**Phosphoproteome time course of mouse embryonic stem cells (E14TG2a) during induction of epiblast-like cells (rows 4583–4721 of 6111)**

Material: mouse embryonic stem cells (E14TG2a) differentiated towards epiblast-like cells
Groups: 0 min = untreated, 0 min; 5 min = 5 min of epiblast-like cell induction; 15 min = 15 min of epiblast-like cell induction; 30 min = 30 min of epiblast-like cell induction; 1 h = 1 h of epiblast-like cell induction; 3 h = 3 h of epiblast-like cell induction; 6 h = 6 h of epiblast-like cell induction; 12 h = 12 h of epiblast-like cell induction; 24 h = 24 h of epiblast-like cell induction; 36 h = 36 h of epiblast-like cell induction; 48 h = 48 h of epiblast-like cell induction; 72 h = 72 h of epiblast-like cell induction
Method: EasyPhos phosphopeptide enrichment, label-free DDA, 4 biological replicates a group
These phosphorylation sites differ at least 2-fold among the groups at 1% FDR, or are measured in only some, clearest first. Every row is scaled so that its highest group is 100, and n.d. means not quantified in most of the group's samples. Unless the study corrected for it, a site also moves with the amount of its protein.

gene	site	accession	0 min	5 min	15 min	30 min	1 h	3 h	6 h	12 h	24 h	36 h	48 h	72 h
Srsf7	S262	Q8BL97	57	86	72	26	36	66	69	98	79	90	100	90
Chd7	S2264	A2AJK6	35	43	46	58	49	47	49	56	73	61	66	100
Pou2f3	S386	P31362	98	90	73	98	100	65	47	40	47	69	51	32
Sall1	S591	Q9ER74	68	42	42	51	49	43	53	52	65	75	100	83
Anapc1	S362	P53995	40	30	62	30	35	81	100	54	93	82	49	91
Cnot4	S432	Q8BT14	52	87	88	97	100	78	65	43	53	65	53	45
Cgnl1	S262	Q6AW69	n.d.	27	26	51	39	n.d.	n.d.	n.d.	96	100	n.d.	69
Emb	S309	P21995	n.d.	n.d.	n.d.	n.d.	n.d.	n.d.	n.d.	n.d.	27	97	100	76
Tsen15	S7	Q8R3W5	32	50	37	n.d.	n.d.	29	29	31	n.d.	n.d.	100	65
Ticrr	S1817	Q8BQ33	n.d.	56	100	41	n.d.	n.d.	n.d.	n.d.	n.d.	n.d.	n.d.	n.d.
Mki67	S2016	E9PVX6	49	48	60	35	38	58	78	52	81	100	70	88
Lsm14b	S106	Q8CGC4	27	40	57	n.d.	33	33	49	29	60	100	64	55
Washc2	S1333	Q6PGL7	100	74	69	55	60	55	53	54	48	40	39	32
Adat1	S191	Q9JHI2	44	92	83	91	83	66	57	72	77	100	99	85
Suco	S1077	Q8C341	100	72	55	58	42	64	62	56	29	50	51	84
Eif4ebp1	S6	Q60876	4	n.d.	n.d.	11	17	72	21	23	25	31	100	n.d.
Kat7	T87	Q5SVQ0	46	55	53	41	58	72	79	72	92	100	81	52
Map1b	S1373	P14873	n.d.	34	43	35	44	62	49	46	33	43	80	100
Stambpl1	S242	Q76N33	93	54	41	36	38	58	72	90	100	54	n.d.	n.d.
Myc	S175	P01108	n.d.	69	85	97	n.d.	26	26	44	46	100	59	32
Fbxl20	T417	Q9CZV8	68	98	59	84	70	56	39	30	36	33	55	100
Mki67	S2545	E9PVX6	43	41	43	39	56	57	72	52	89	98	85	100
Aff4	S1052	Q9ESC8	41	59	83	78	63	54	58	75	100	83	41	54
Zfp532	S306	S4R2I9	40	33	39	32	37	40	49	78	82	90	100	92
Hltf	T366	Q6PCN7	44	36	29	28	38	53	56	89	89	100	75	78
Cap1	T306	P40124	67	40	40	28	27	39	50	46	84	63	100	54
Nup133	S40	Q8R0G9	24	93	100	73	46	42	54	38	53	81	44	34
Pnn	S700	O35691	29	61	46	54	58	92	88	96	75	100	74	51
Slc52a3	S273	Q9D6X5	88	91	96	83	100	92	86	n.d.	27	n.d.	n.d.	n.d.
Zfc3h1	S16	B2RT41	88	84	68	94	100	94	85	70	53	37	55	58
Acap2	S381	Q6ZQK5	n.d.	n.d.	n.d.	n.d.	25	n.d.	100	98	61	n.d.	n.d.	n.d.
Srrm2	T2044	Q8BTI8	35	40	55	79	92	92	88	91	76	96	100	78
Znf142	S1107	G5E869	60	74	60	77	59	65	40	28	38	77	100	68
Numa1	S398	E9Q7G0	n.d.	70	69	64	88	100	67	40	42	31	n.d.	n.d.
Copa	S402	Q8CIE6	34	81	44	44	28	25	45	52	48	24	100	47
Ahdc1	S1315	Q6PAL7	n.d.	100	67	14	n.d.	n.d.	n.d.	n.d.	16	n.d.	22	51
Cdc23	S578	Q8BGZ4	27	39	45	42	50	37	60	55	80	53	50	100
Lrrfip2	S115	Q91WK0	39	48	28	69	40	50	42	50	51	55	53	100
Ctdp1	S459	Q7TSG2	47	40	43	59	64	56	61	70	85	92	100	78
Brca2	S2322	P97929	73	100	99	62	58	45	52	35	49	70	57	59
Psd4	S971	Q8BLR5	n.d.	n.d.	39	n.d.	n.d.	23	n.d.	n.d.	49	100	82	34
Nadk	S64	P58058	100	100	64	88	n.d.	n.d.	34	59	63	99	80	74
Cgn	S208	P59242	n.d.	n.d.	n.d.	n.d.	n.d.	n.d.	n.d.	n.d.	27	34	72	100
Sema6a	T757 and/or T761	O35464	n.d.	n.d.	n.d.	n.d.	n.d.	n.d.	n.d.	n.d.	n.d.	32	22	100
Gpbp1	S260	Q6NXH3	64	54	55	41	38	50	63	56	75	100	62	38
Znf687	S228	Q9D2D7	18	32	16	35	22	28	n.d.	26	16	22	72	100
Ncor1	S1772	Q60974	63	70	75	73	69	80	91	89	99	100	35	42
Sptbn1	S2127	Q62261	58	45	40	32	34	45	52	65	61	63	79	100
Ppp1r12a	S666	Q9DBR7	n.d.	87	100	62	52	n.d.	n.d.	n.d.	35	n.d.	n.d.	n.d.
Trim2	S428	Q9ESN6	71	58	36	42	44	42	37	59	74	62	76	100
Rapgef6	S1094	Q5NCJ0	25	82	72	97	92	100	92	95	96	54	63	23
Nvl	S190	Q9DBY8	45	49	34	31	47	40	54	43	40	53	100	82
Hmga1	S6	P17095	52	60	27	51	33	36	34	35	25	26	77	100
Zc3h13	S1305	E9Q784	52	80	100	96	55	35	48	35	36	46	76	47
Llgl1	S986	Q80Y17	100	76	46	61	45	43	28	35	37	36	60	62
Sema4b	S816	Q62179	74	100	73	77	53	40	45	48	32	n.d.	n.d.	n.d.
Snx2	S94	Q9CWK8	n.d.	27	38	52	74	77	96	63	100	70	49	70
Aff4	S1059	Q9ESC8	67	67	56	62	53	70	76	100	86	71	46	45
Supt20h	S489	Q7TT00	n.d.	97	100	69	79	25	n.d.	n.d.	n.d.	n.d.	n.d.	n.d.
Tjp2	S430	Q9Z0U1	n.d.	25	26	24	35	45	75	70	55	100	50	94
Sgo1	S120	Q9CXH7	42	51	45	24	56	84	100	38	53	49	36	58
Eme1	S15	Q8BJW7	45	87	91	65	77	60	42	40	56	69	66	100
Hecw2	S48	Q6I6G8	n.d.	44	44	42	n.d.	n.d.	n.d.	n.d.	n.d.	32	57	100
Fnip2	S251	Q80TD3	80	n.d.	37	n.d.	n.d.	35	n.d.	26	100	72	n.d.	n.d.
Rapgef2	S1022	Q8CHG7	n.d.	100	88	61	47	48	77	83	81	52	35	37
Atn1	S34	O35126	n.d.	84	n.d.	76	92	92	100	100	63	67	41	38
Tacc2	T516	Q9JJG0	75	n.d.	n.d.	29	57	100	65	n.d.	n.d.	n.d.	58	85
Jade2	S12	Q6ZQF7	38	n.d.	n.d.	n.d.	n.d.	30	45	50	47	46	97	100
Arpp19	S2	P56212	n.d.	n.d.	n.d.	n.d.	n.d.	26	n.d.	n.d.	n.d.	n.d.	100	78
Pwp2	S895	Q8BU03	48	48	38	38	48	46	39	53	51	57	100	62
Rps27	S11	Q6ZWU9	39	38	35	51	41	33	41	44	52	87	100	92
Ctnna1	S690	P26231	100	87	61	63	39	n.d.	n.d.	31	67	68	45	78
Rabl6	S594	Q5U3K5	50	35	49	40	54	57	46	38	38	32	47	100
Ppfibp1	S433	Q8C8U0	n.d.	n.d.	n.d.	32	48	38	68	89	100	66	57	40
Plekha5	T1256	E9Q6H8	n.d.	85	39	65	48	55	46	51	72	73	100	n.d.
Kmt2d	T1822	Q6PDK2	100	54	81	72	68	67	58	56	47	38	38	38
Spice1	S769	Q8C804	32	67	62	71	88	84	77	71	67	100	47	34
Stk11ip	S393	Q3TAA7	85	45	58	61	37	71	56	100	78	68	32	30
Mindy1	S440	Q76LS9	51	82	68	68	81	93	81	100	94	90	72	25
Pprc1	S1442 and/or S1444	Q6NZN1	44	34	41	42	n.d.	n.d.	51	70	75	100	78	n.d.
Dock11	S1237 and/or S1240	A2AF47	100	43	55	34	25	35	28	26	31	55	86	98
Numa1	S1782	E9Q7G0	70	66	66	36	72	82	99	63	92	100	67	83
Styxl2	S516 and/or S519	Q148W8	n.d.	27	n.d.	41	n.d.	n.d.	n.d.	100	n.d.	77	n.d.	n.d.
Mga	S1415	A2AWL7	72	83	96	100	80	61	56	73	88	96	43	58
Kmt2c	S1218	Q8BRH4	34	41	54	100	78	79	75	82	70	n.d.	76	n.d.
Mdc1	S1104	Q5PSV9	53	57	97	93	39	52	57	30	42	100	50	51
Rundc3b	S216 and/or S217	Q6PDC0	n.d.	n.d.	41	51	n.d.	n.d.	28	61	100	31	42	n.d.
Nckap5	S125 and/or S128	E0CYQ5	n.d.	31	n.d.	n.d.	60	n.d.	100	81	85	81	81	n.d.
Ddx20	S673	Q9JJY4	68	60	56	57	59	46	53	57	70	94	100	94
Mark2	S490	Q05512	n.d.	44	49	64	68	72	97	95	100	97	50	n.d.
Cdca2	S712	Q14B71	62	43	49	51	65	55	100	75	86	100	50	43
Dnttip2	S137	Q8R2M2	66	74	82	65	35	43	62	55	38	45	77	100
Trim28	T498	Q62318	n.d.	40	26	38	45	57	58	53	67	78	66	100
Pdha1	S300	P35486	100	97	80	60	58	68	65	58	65	27	45	35
Map3k3	S169	Q61084	n.d.	100	73	89	85	47	48	33	41	78	50	44
Tecr	S58	Q9CY27	100	98	86	77	80	70	n.d.	66	54	37	62	71
Phf3	S377	B2RQG2	72	84	80	100	79	72	77	72	67	45	51	44
Emg1	S5	O35130	94	68	100	39	24	63	69	57	44	25	81	99
Chd7	S550	A2AJK6	68	48	58	32	43	38	55	54	73	63	54	100
Tp53bp1	S83	P70399	73	62	69	75	55	44	40	29	43	58	73	100
N4bp2	S1050	F8VQG7	n.d.	94	97	100	n.d.	n.d.	65	n.d.	58	48	30	40
Rybp	S127	Q8CCI5	100	79	62	36	31	37	75	52	52	39	34	45
Ripor1	S743	Q68FE6	n.d.	45	68	94	100	37	45	39	65	n.d.	n.d.	n.d.
Brd8	S456	Q8R3B7	n.d.	38	43	68	80	47	41	50	44	n.d.	35	100
Rabl6	T597	Q5U3K5	45	35	49	40	54	57	46	38	38	32	47	100
Cpeb4	S252	Q7TN98	n.d.	n.d.	100	n.d.	n.d.	40	68	n.d.	26	n.d.	n.d.	n.d.
Fam117b	S271	Q3U3E2	61	25	29	38	37	38	53	100	72	65	71	n.d.
Rif1	S1540	Q6PR54	64	47	56	75	63	64	71	100	78	66	62	47
Mis18bp1	T226 and/or T235	Q80WQ8	56	80	76	100	58	31	51	43	40	39	34	30
Atp8a1	S29	P70704	100	78	90	64	82	47	59	52	43	28	n.d.	n.d.
Map4k4	T840	P97820	64	52	49	35	31	37	53	67	74	87	84	100
Map3k20	S687	Q9ESL4	48	n.d.	39	36	53	93	n.d.	90	100	61	37	50
Ddx5	S2	Q61656	n.d.	n.d.	25	n.d.	n.d.	n.d.	n.d.	50	49	71	100	n.d.
Prkd2	S211 and/or S214	Q8BZ03	100	67	58	73	65	29	n.d.	n.d.	n.d.	61	58	49
Phf20	S485	Q8BLG0	n.d.	44	56	50	48	41	62	69	89	100	93	80
Katnbl1	S56	Q9CWJ3	n.d.	29	39	n.d.	39	40	45	45	100	77	72	65
Tp53bp1	S1427	P70399	37	28	37	34	24	33	42	28	53	54	74	100
Clasp2	S529	Q8BRT1	n.d.	90	91	100	88	38	n.d.	n.d.	n.d.	n.d.	n.d.	n.d.
Nup98	S1061	Q6PFD9	n.d.	78	82	100	66	30	n.d.	n.d.	n.d.	n.d.	n.d.	40
Simc1	S593	E9Q6E9	32	66	71	49	39	35	29	35	41	53	55	100
Csnk1d	S382	Q9DC28	100	85	48	37	48	53	70	71	99	96	52	51
Birc6	S3601	O88738	n.d.	100	73	n.d.	n.d.	34	n.d.	25	n.d.	35	42	53
Srrm2	S1688	Q8BTI8	n.d.	n.d.	n.d.	n.d.	n.d.	n.d.	n.d.	17	33	n.d.	33	100
Wwc1	S533	Q5SXA9	n.d.	n.d.	n.d.	n.d.	29	27	n.d.	n.d.	n.d.	46	53	100
Nova1	S154	Q9JKN6	72	71	87	92	100	94	70	48	51	41	64	n.d.
Tp53bp1	S1359	P70399	29	38	28	30	28	26	47	n.d.	55	49	78	100
Nhp2	S19	Q9CRB2	n.d.	44	29	30	30	39	43	39	33	36	100	84
Cad	S1038	B2RQC6	n.d.	n.d.	n.d.	29	31	n.d.	n.d.	n.d.	27	32	82	100
Cdca2	S397	Q14B71	n.d.	n.d.	n.d.	n.d.	n.d.	73	100	70	83	91	39	63
Setx	S2572	A2AKX3	n.d.	n.d.	n.d.	42	25	38	68	64	59	100	53	37
Mga	S1294 and/or S1297	A2AWL7	71	59	67	58	52	53	60	34	37	36	72	100
Znf592	S366	Q8BHZ4	64	40	47	47	25	60	58	36	35	62	70	100
Rtn4	S852	Q99P72	58	34	30	30	68	66	100	25	96	45	71	56
Kdm5c	S893	P41230	n.d.	n.d.	n.d.	n.d.	n.d.	n.d.	n.d.	n.d.	n.d.	n.d.	31	100
Nfkb1	T942	P25799	53	92	n.d.	100	92	93	58	54	44	25	n.d.	n.d.
Emg1	S16	O35130	54	97	100	94	65	55	48	44	39	53	74	74
Baz1b	S967	Q9Z277	n.d.	n.d.	n.d.	n.d.	n.d.	n.d.	n.d.	n.d.	n.d.	n.d.	100	28
Atg4b	S383	Q8BGE6	85	87	90	100	95	58	82	67	47	38	34	64
Smarcad1	S210	Q04692	67	25	n.d.	n.d.	29	60	57	86	100	79	68	84